Title: Proteome of human MM1.S multiple myeloma cells after 24 h of dexamethasone, spironolactone or both

MM1.S is a glucocorticoid-sensitive human multiple myeloma cell line. These cells were grown in charcoal-stripped serum and treated for 24 h with ethanol solvent, the glucocorticoid receptor agonist dexamethasone, the mineralocorticoid receptor antagonist spironolactone at two doses, or dexamethasone combined with either spironolactone dose. Dexamethasone kills myeloma cells through the glucocorticoid receptor. The study found that blocking the mineralocorticoid receptor with spironolactone strengthens that killing.

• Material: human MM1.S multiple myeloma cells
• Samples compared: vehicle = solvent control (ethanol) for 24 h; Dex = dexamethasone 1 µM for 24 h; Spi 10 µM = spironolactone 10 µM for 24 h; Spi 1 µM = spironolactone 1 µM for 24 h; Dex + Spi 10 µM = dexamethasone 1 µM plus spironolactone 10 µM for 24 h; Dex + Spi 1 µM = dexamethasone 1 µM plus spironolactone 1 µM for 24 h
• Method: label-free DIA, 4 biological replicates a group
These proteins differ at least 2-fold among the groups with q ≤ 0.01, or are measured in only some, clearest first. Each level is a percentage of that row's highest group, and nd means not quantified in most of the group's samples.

• SMAP2 Stromal membrane-associated protein 2 [vehicle = 26, Dex = 100, Spi 10 µM = 24, Spi 1 µM = 25, Dex + Spi 10 µM = 93, Dex + Spi 1 µM = 98]
• FKBP5 Peptidyl-prolyl cis-trans isomerase FKBP5 [vehicle = 25, Dex = 93, Spi 10 µM = 25, Spi 1 µM = 26, Dex + Spi 10 µM = 83, Dex + Spi 1 µM = 100]
• JCHAIN Immunoglobulin J chain [vehicle = 97, Dex = 37, Spi 10 µM = 69, Spi 1 µM = 100, Dex + Spi 10 µM = 25, Dex + Spi 1 µM = 34]
• RRM2 Ribonucleoside-diphosphate reductase subunit M2 [vehicle = 100, Dex = 36, Spi 10 µM = 59, Spi 1 µM = 100, Dex + Spi 10 µM = 23, Dex + Spi 1 µM = 38]
• CHCHD2 Coiled-coil-helix-coiled-coil-helix domain-containing protein 2 [vehicle = 100, Dex = 43, Spi 10 µM = 67, Spi 1 µM = 98, Dex + Spi 10 µM = 21, Dex + Spi 1 µM = 40]
• H1-10 Histone H1.10 [vehicle = 40, Dex = 81, Spi 10 µM = 46, Spi 1 µM = 39, Dex + Spi 10 µM = 100, Dex + Spi 1 µM = 86]
• CLIC5 Chloride intracellular channel protein 5 [vehicle = 29, Dex = 87, Spi 10 µM = 26, Spi 1 µM = 28, Dex + Spi 10 µM = 100, Dex + Spi 1 µM = 82]
• TNFRSF17 Tumor necrosis factor receptor superfamily member 17 [vehicle = 99, Dex = 46, Spi 10 µM = 75, Spi 1 µM = 100, Dex + Spi 10 µM = 23, Dex + Spi 1 µM = 43]
• ISG20 Interferon-stimulated gene 20 kDa protein [vehicle = 36, Dex = 88, Spi 10 µM = 34, Spi 1 µM = 36, Dex + Spi 10 µM = 100, Dex + Spi 1 µM = 89]
• PFKFB2 6-phosphofructo-2-kinase/fructose-2,6-bisphosphatase 2 [vehicle = 38, Dex = 86, Spi 10 µM = 44, Spi 1 µM = 38, Dex + Spi 10 µM = 100, Dex + Spi 1 µM = 91]
• IL6ST Interleukin-6 receptor subunit beta [vehicle = 27, Dex = 88, Spi 10 µM = 33, Spi 1 µM = 29, Dex + Spi 10 µM = 66, Dex + Spi 1 µM = 100]
• P4HA1 Prolyl 4-hydroxylase subunit alpha-1 [vehicle = 35, Dex = 98, Spi 10 µM = 31, Spi 1 µM = 35, Dex + Spi 10 µM = 100, Dex + Spi 1 µM = 98]
• IRF4 Interferon regulatory factor 4 [vehicle = 100, Dex = 56, Spi 10 µM = 72, Spi 1 µM = 98, Dex + Spi 10 µM = 47, Dex + Spi 1 µM = 56]
• NR3C1 Glucocorticoid receptor [vehicle = 100, Dex = 46, Spi 10 µM = 84, Spi 1 µM = 86, Dex + Spi 10 µM = 39, Dex + Spi 1 µM = 40]
• HMCES Abasic site processing protein HMCES [vehicle = 44, Dex = 66, Spi 10 µM = 55, Spi 1 µM = 45, Dex + Spi 10 µM = 100, Dex + Spi 1 µM = 65]
• FAR2 Fatty acyl-CoA reductase 2 [vehicle = 30, Dex = 87, Spi 10 µM = 28, Spi 1 µM = 24, Dex + Spi 10 µM = 85, Dex + Spi 1 µM = 100]
• TXNIP Thioredoxin-interacting protein [vehicle = 42, Dex = 100, Spi 10 µM = 42, Spi 1 µM = 39, Dex + Spi 10 µM = 97, Dex + Spi 1 µM = 100]
• CCDC71L Coiled-coil domain-containing protein 71L [vehicle = 39, Dex = 74, Spi 10 µM = 49, Spi 1 µM = 43, Dex + Spi 10 µM = 100, Dex + Spi 1 µM = 76]
• BHLHA15 Class A basic helix-loop-helix protein 15 [vehicle = 100, Dex = 51, Spi 10 µM = 61, Spi 1 µM = 99, Dex + Spi 10 µM = 32, Dex + Spi 1 µM = 50]
• SLAMF7 SLAM family member 7 [vehicle = 100, Dex = 59, Spi 10 µM = 79, Spi 1 µM = 99, Dex + Spi 10 µM = 39, Dex + Spi 1 µM = 54]
• ZC3H12A Endoribonuclease ZC3H12A [vehicle = 41, Dex = 100, Spi 10 µM = 47, Spi 1 µM = 39, Dex + Spi 10 µM = 78, Dex + Spi 1 µM = 99]
• HELLS Lymphoid-specific helicase [vehicle = 94, Dex = 42, Spi 10 µM = 68, Spi 1 µM = 100, Dex + Spi 10 µM = 40, Dex + Spi 1 µM = 42]
• IGLL5 Immunoglobulin lambda-like polypeptide 5 [vehicle = 94, Dex = 70, Spi 10 µM = 63, Spi 1 µM = 100, Dex + Spi 10 µM = 39, Dex + Spi 1 µM = 69]
• HMGCS1 Hydroxymethylglutaryl-CoA synthase, cytoplasmic [vehicle = 98, Dex = 37, Spi 10 µM = 72, Spi 1 µM = 100, Dex + Spi 10 µM = 28, Dex + Spi 1 µM = 38]
• UBE2T Ubiquitin-conjugating enzyme E2 T [vehicle = 99, Dex = 42, Spi 10 µM = 73, Spi 1 µM = 100, Dex + Spi 10 µM = 41, Dex + Spi 1 µM = 48]
• N4BP2L1 NEDD4-binding protein 2-like 1 [vehicle = 36, Dex = 73, Spi 10 µM = 39, Spi 1 µM = 31, Dex + Spi 10 µM = 100, Dex + Spi 1 µM = 81]
• ANKRD39 Ankyrin repeat domain-containing protein 39 [vehicle = 100, Dex = 54, Spi 10 µM = 74, Spi 1 µM = 98, Dex + Spi 10 µM = 28, Dex + Spi 1 µM = 43]
• SQSTM1 Sequestosome-1 [vehicle = 94, Dex = 44, Spi 10 µM = 88, Spi 1 µM = 100, Dex + Spi 10 µM = 50, Dex + Spi 1 µM = 47]
• LARP4 La-related protein 4 [vehicle = 100, Dex = 63, Spi 10 µM = 80, Spi 1 µM = 93, Dex + Spi 10 µM = 44, Dex + Spi 1 µM = 55]
• PCLAF PCNA-associated factor [vehicle = 93, Dex = 49, Spi 10 µM = 69, Spi 1 µM = 100, Dex + Spi 10 µM = 41, Dex + Spi 1 µM = 44]
• MMADHC Cobalamin trafficking protein CblD [vehicle = 97, Dex = 58, Spi 10 µM = 100, Spi 1 µM = 75, Dex + Spi 10 µM = 24, Dex + Spi 1 µM = 62]
• ZFP36L2 mRNA decay activator protein ZFP36L2 [vehicle = 42, Dex = 85, Spi 10 µM = 36, Spi 1 µM = 33, Dex + Spi 10 µM = 90, Dex + Spi 1 µM = 100]
• NUDT16 U8 snoRNA-decapping enzyme [vehicle = 48, Dex = 100, Spi 10 µM = 54, Spi 1 µM = 52, Dex + Spi 10 µM = 92, Dex + Spi 1 µM = 100]
• SLC19A1 Reduced folate transporter [vehicle = 100, Dex = 70, Spi 10 µM = 85, Spi 1 µM = 99, Dex + Spi 10 µM = 43, Dex + Spi 1 µM = 65]
• COX17 Cytochrome c oxidase copper chaperone [vehicle = 91, Dex = 72, Spi 10 µM = 88, Spi 1 µM = 100, Dex + Spi 10 µM = 45, Dex + Spi 1 µM = 72]
• DTL Denticleless protein homolog [vehicle = 79, Dex = 39, Spi 10 µM = 48, Spi 1 µM = 100, Dex + Spi 10 µM = 11, Dex + Spi 1 µM = 36]
• TFAP4 Transcription factor AP-4 [vehicle = 100, Dex = 94, Spi 10 µM = 71, Spi 1 µM = 94, Dex + Spi 10 µM = 34, Dex + Spi 1 µM = 82]
• MED10 Mediator of RNA polymerase II transcription subunit 10 [vehicle = 100, Dex = 93, Spi 10 µM = 73, Spi 1 µM = 88, Dex + Spi 10 µM = 65, Dex + Spi 1 µM = 10]
• SDC1 Syndecan-1 [vehicle = 100, Dex = 74, Spi 10 µM = 83, Spi 1 µM = 85, Dex + Spi 10 µM = 32, Dex + Spi 1 µM = 63]
• INAVA Innate immunity activator protein [vehicle = 100, Dex = 57, Spi 10 µM = 75, Spi 1 µM = 96, Dex + Spi 10 µM = 41, Dex + Spi 1 µM = 47]
• UBE2S Ubiquitin-conjugating enzyme E2 S [vehicle = 100, Dex = 46, Spi 10 µM = 74, Spi 1 µM = 100, Dex + Spi 10 µM = 53, Dex + Spi 1 µM = 46]
• TYMS Thymidylate synthase [vehicle = 100, Dex = 54, Spi 10 µM = 69, Spi 1 µM = 99, Dex + Spi 10 µM = 47, Dex + Spi 1 µM = 53]
• CYP51A1 Lanosterol 14-alpha demethylase [vehicle = 58, Dex = 41, Spi 10 µM = 100, Spi 1 µM = 72, Dex + Spi 10 µM = 64, Dex + Spi 1 µM = 42]
• PDCL3 Phosducin-like protein 3 [vehicle = 100, Dex = 73, Spi 10 µM = 81, Spi 1 µM = 98, Dex + Spi 10 µM = 46, Dex + Spi 1 µM = 61]
• FAM111B Serine protease FAM111B [vehicle = 95, Dex = 55, Spi 10 µM = 73, Spi 1 µM = 100, Dex + Spi 10 µM = 48, Dex + Spi 1 µM = 56]
• ORC6 Origin recognition complex subunit 6 [vehicle = 99, Dex = 36, Spi 10 µM = 55, Spi 1 µM = 100, Dex + Spi 10 µM = 29, Dex + Spi 1 µM = 47]
• TCF3 Transcription factor E2-alpha [vehicle = 100, Dex = 69, Spi 10 µM = 62, Spi 1 µM = 84, Dex + Spi 10 µM = 32, Dex + Spi 1 µM = 63]
• SULT1A3/SULT1A4 Sulfotransferase 1A3 [vehicle = 44, Dex = 90, Spi 10 µM = 41, Spi 1 µM = 42, Dex + Spi 10 µM = 100, Dex + Spi 1 µM = 88]
• FAIM Fas apoptotic inhibitory molecule 1 [vehicle = 52, Dex = 100, Spi 10 µM = 39, Spi 1 µM = 45, Dex + Spi 10 µM = 94, Dex + Spi 1 µM = 88]
• LENG1 Leukocyte receptor cluster member 1 [vehicle = 100, Dex = 89, Spi 10 µM = 86, Spi 1 µM = 95, Dex + Spi 10 µM = 44, Dex + Spi 1 µM = 81]
• SLBP Histone RNA hairpin-binding protein [vehicle = 100, Dex = 49, Spi 10 µM = 62, Spi 1 µM = 90, Dex + Spi 10 µM = 45, Dex + Spi 1 µM = 52]
• COX6A1 Cytochrome c oxidase subunit 6A1, mitochondrial [vehicle = 42, Dex = 48, Spi 10 µM = 86, Spi 1 µM = 91, Dex + Spi 10 µM = 97, Dex + Spi 1 µM = 100]
• CCL3 C-C motif chemokine 3 [vehicle = 100, Dex = 58, Spi 10 µM = 55, Spi 1 µM = 90, Dex + Spi 10 µM = 45, Dex + Spi 1 µM = 49]
• SULT1A1 Sulfotransferase 1A1 [vehicle = 50, Dex = 99, Spi 10 µM = 50, Spi 1 µM = 51, Dex + Spi 10 µM = 92, Dex + Spi 1 µM = 100]
• LDLR Low-density lipoprotein receptor [vehicle = 94, Dex = 49, Spi 10 µM = 86, Spi 1 µM = 100, Dex + Spi 10 µM = 35, Dex + Spi 1 µM = 50]
• HK2 Hexokinase-2 [vehicle = 100, Dex = 62, Spi 10 µM = 80, Spi 1 µM = 86, Dex + Spi 10 µM = 43, Dex + Spi 1 µM = 62]
• CLU Clusterin [vehicle = 80, Dex = 47, Spi 10 µM = 100, Spi 1 µM = 86, Dex + Spi 10 µM = 74, Dex + Spi 1 µM = 48]
• FDFT1 Squalene synthase [vehicle = 100, Dex = 59, Spi 10 µM = 100, Spi 1 µM = 83, Dex + Spi 10 µM = 38, Dex + Spi 1 µM = 37]
• NUGGC Nuclear GTPase SLIP-GC [vehicle = 42, Dex = 100, Spi 10 µM = 39, Spi 1 µM = 55, Dex + Spi 10 µM = 87, Dex + Spi 1 µM = 87]
• RRM1 Ribonucleoside-diphosphate reductase large subunit [vehicle = 95, Dex = 62, Spi 10 µM = 68, Spi 1 µM = 100, Dex + Spi 10 µM = 46, Dex + Spi 1 µM = 62]
• RGS1 Regulator of G-protein signaling 1 [vehicle = 41, Dex = 37, Spi 10 µM = 52, Spi 1 µM = 39, Dex + Spi 10 µM = 100, Dex + Spi 1 µM = 45]
• NPC2 NPC intracellular cholesterol transporter 2 [vehicle = 97, Dex = 81, Spi 10 µM = 100, Spi 1 µM = 100, Dex + Spi 10 µM = 48, Dex + Spi 1 µM = 95]
• SLC38A5 Sodium-coupled neutral amino acid transporter 5 [vehicle = 88, Dex = 62, Spi 10 µM = 58, Spi 1 µM = 100, Dex + Spi 10 µM = 32, Dex + Spi 1 µM = 63]
• ERCC3 General transcription and DNA repair factor IIH helicase/translocase subunit XPB [vehicle = 100, Dex = 52, Spi 10 µM = 30, Spi 1 µM = 35, Dex + Spi 10 µM = 28, Dex + Spi 1 µM = 27]
• ICOSLG ICOS ligand [vehicle = 100, Dex = 74, Spi 10 µM = 81, Spi 1 µM = 91, Dex + Spi 10 µM = 41, Dex + Spi 1 µM = 71]
• AURKA Aurora kinase A [vehicle = 100, Dex = 63, Spi 10 µM = 97, Spi 1 µM = 95, Dex + Spi 10 µM = 65, Dex + Spi 1 µM = 35]
• GCSAM Germinal center-associated signaling and motility protein [vehicle = 63, Dex = 89, Spi 10 µM = 54, Spi 1 µM = 52, Dex + Spi 10 µM = 42, Dex + Spi 1 µM = 100]
• BET1L BET1-like protein [vehicle = 100, Dex = 71, Spi 10 µM = 92, Spi 1 µM = 79, Dex + Spi 10 µM = 39, Dex + Spi 1 µM = 65]
• LTV1 Protein LTV1 homolog [vehicle = 88, Dex = 72, Spi 10 µM = 87, Spi 1 µM = 100, Dex + Spi 10 µM = 46, Dex + Spi 1 µM = 72]
• AP3S2 AP-3 complex subunit sigma-2 [vehicle = 69, Dex = 43, Spi 10 µM = 100, Spi 1 µM = 86, Dex + Spi 10 µM = 61, Dex + Spi 1 µM = 47]
• C12orf57 Protein C10 [vehicle = 100, Dex = 64, Spi 10 µM = 59, Spi 1 µM = 91, Dex + Spi 10 µM = 49, Dex + Spi 1 µM = 59]
• BUB1 Mitotic checkpoint serine/threonine-protein kinase BUB1 [vehicle = 99, Dex = 57, Spi 10 µM = 98, Spi 1 µM = 100, Dex + Spi 10 µM = 69, Dex + Spi 1 µM = 41]
• GRPEL2 GrpE protein homolog 2, mitochondrial [vehicle = 95, Dex = 54, Spi 10 µM = 88, Spi 1 µM = 100, Dex + Spi 10 µM = 49, Dex + Spi 1 µM = 50]
• ARNT Aryl hydrocarbon receptor nuclear translocator [vehicle = 92, Dex = 78, Spi 10 µM = 88, Spi 1 µM = 100, Dex + Spi 10 µM = 49, Dex + Spi 1 µM = 80]
• CHCHD7 Coiled-coil-helix-coiled-coil-helix domain-containing protein 7 [vehicle = 100, Dex = 89, Spi 10 µM = 95, Spi 1 µM = 96, Dex + Spi 10 µM = 45, Dex + Spi 1 µM = 75]
• SIRT3 NAD-dependent protein deacetylase sirtuin-3, mitochondrial [vehicle = 60, Dex = 75, Spi 10 µM = 43, Spi 1 µM = 54, Dex + Spi 10 µM = 100, Dex + Spi 1 µM = 77]
• MARCKS Myristoylated alanine-rich C-kinase substrate [vehicle = 84, Dex = 63, Spi 10 µM = 100, Spi 1 µM = 81, Dex + Spi 10 µM = 49, Dex + Spi 1 µM = 58]
• ITM2C Integral membrane protein 2C [vehicle = 91, Dex = 59, Spi 10 µM = 84, Spi 1 µM = 100, Dex + Spi 10 µM = 49, Dex + Spi 1 µM = 69]
• ZFAND5 AN1-type zinc finger protein 5 [vehicle = 93, Dex = 51, Spi 10 µM = 54, Spi 1 µM = 100, Dex + Spi 10 µM = 43, Dex + Spi 1 µM = 50]
• HLA-F HLA class I histocompatibility antigen, alpha chain F [vehicle = 85, Dex = 58, Spi 10 µM = 100, Spi 1 µM = 87, Dex + Spi 10 µM = 43, Dex + Spi 1 µM = 81]
• SNX19 Sorting nexin-19 [vehicle = 82, Dex = 59, Spi 10 µM = 100, Spi 1 µM = 76, Dex + Spi 10 µM = 72, Dex + Spi 1 µM = 43]
• FBXL8 F-box/LRR-repeat protein 8 [vehicle = 43, Dex = 80, Spi 10 µM = 74, Spi 1 µM = 53, Dex + Spi 10 µM = 100, Dex + Spi 1 µM = 84]
• NECAP1 Adaptin ear-binding coat-associated protein 1 [vehicle = 100, Dex = 91, Spi 10 µM = 92, Spi 1 µM = 83, Dex + Spi 10 µM = 50, Dex + Spi 1 µM = 63]
• PHKA2 Phosphorylase b kinase regulatory subunit alpha, liver isoform [vehicle = 92, Dex = 81, Spi 10 µM = 44, Spi 1 µM = 71, Dex + Spi 10 µM = 100, Dex + Spi 1 µM = 73]
• TBC1D22B TBC1 domain family member 22B [vehicle = 72, Dex = 99, Spi 10 µM = 65, Spi 1 µM = 48, Dex + Spi 10 µM = 100, Dex + Spi 1 µM = 91]
• SCAF8 SR-related and CTD-associated factor 8 [vehicle = 100, Dex = 95, Spi 10 µM = 94, Spi 1 µM = 92, Dex + Spi 10 µM = 46, Dex + Spi 1 µM = 66]
• RSRC1 Serine/Arginine-related protein 53 [vehicle = 100, Dex = 84, Spi 10 µM = 78, Spi 1 µM = 76, Dex + Spi 10 µM = 46, Dex + Spi 1 µM = 94]
• KNSTRN Small kinetochore-associated protein [vehicle = 100, Dex = 58, Spi 10 µM = 81, Spi 1 µM = 78, Dex + Spi 10 µM = 50, Dex + Spi 1 µM = 57]
• RNF168 E3 ubiquitin-protein ligase RNF168 [vehicle = 100, Dex = 75, Spi 10 µM = 72, Spi 1 µM = 91, Dex + Spi 10 µM = 48, Dex + Spi 1 µM = 57]

Classic glucocorticoid-induced proteins such as FKBP5, TXNIP and ZC3H12A rise in every dexamethasone-treated group, while the glucocorticoid receptor itself (NR3C1) falls, consistent with its known down-regulation by its own ligand. Plasma-cell identity proteins (IRF4, TNFRSF17/BCMA, SLAMF7, JCHAIN, BHLHA15), proliferation proteins (RRM2, PCLAF, UBE2T, HELLS) and the cholesterol-synthesis enzyme HMGCS1 drop most with dexamethasone plus 10 µM spironolactone. Spironolactone at 10 µM alone gives a partial version of several of these decreases, while 1 µM alone resembles the solvent control.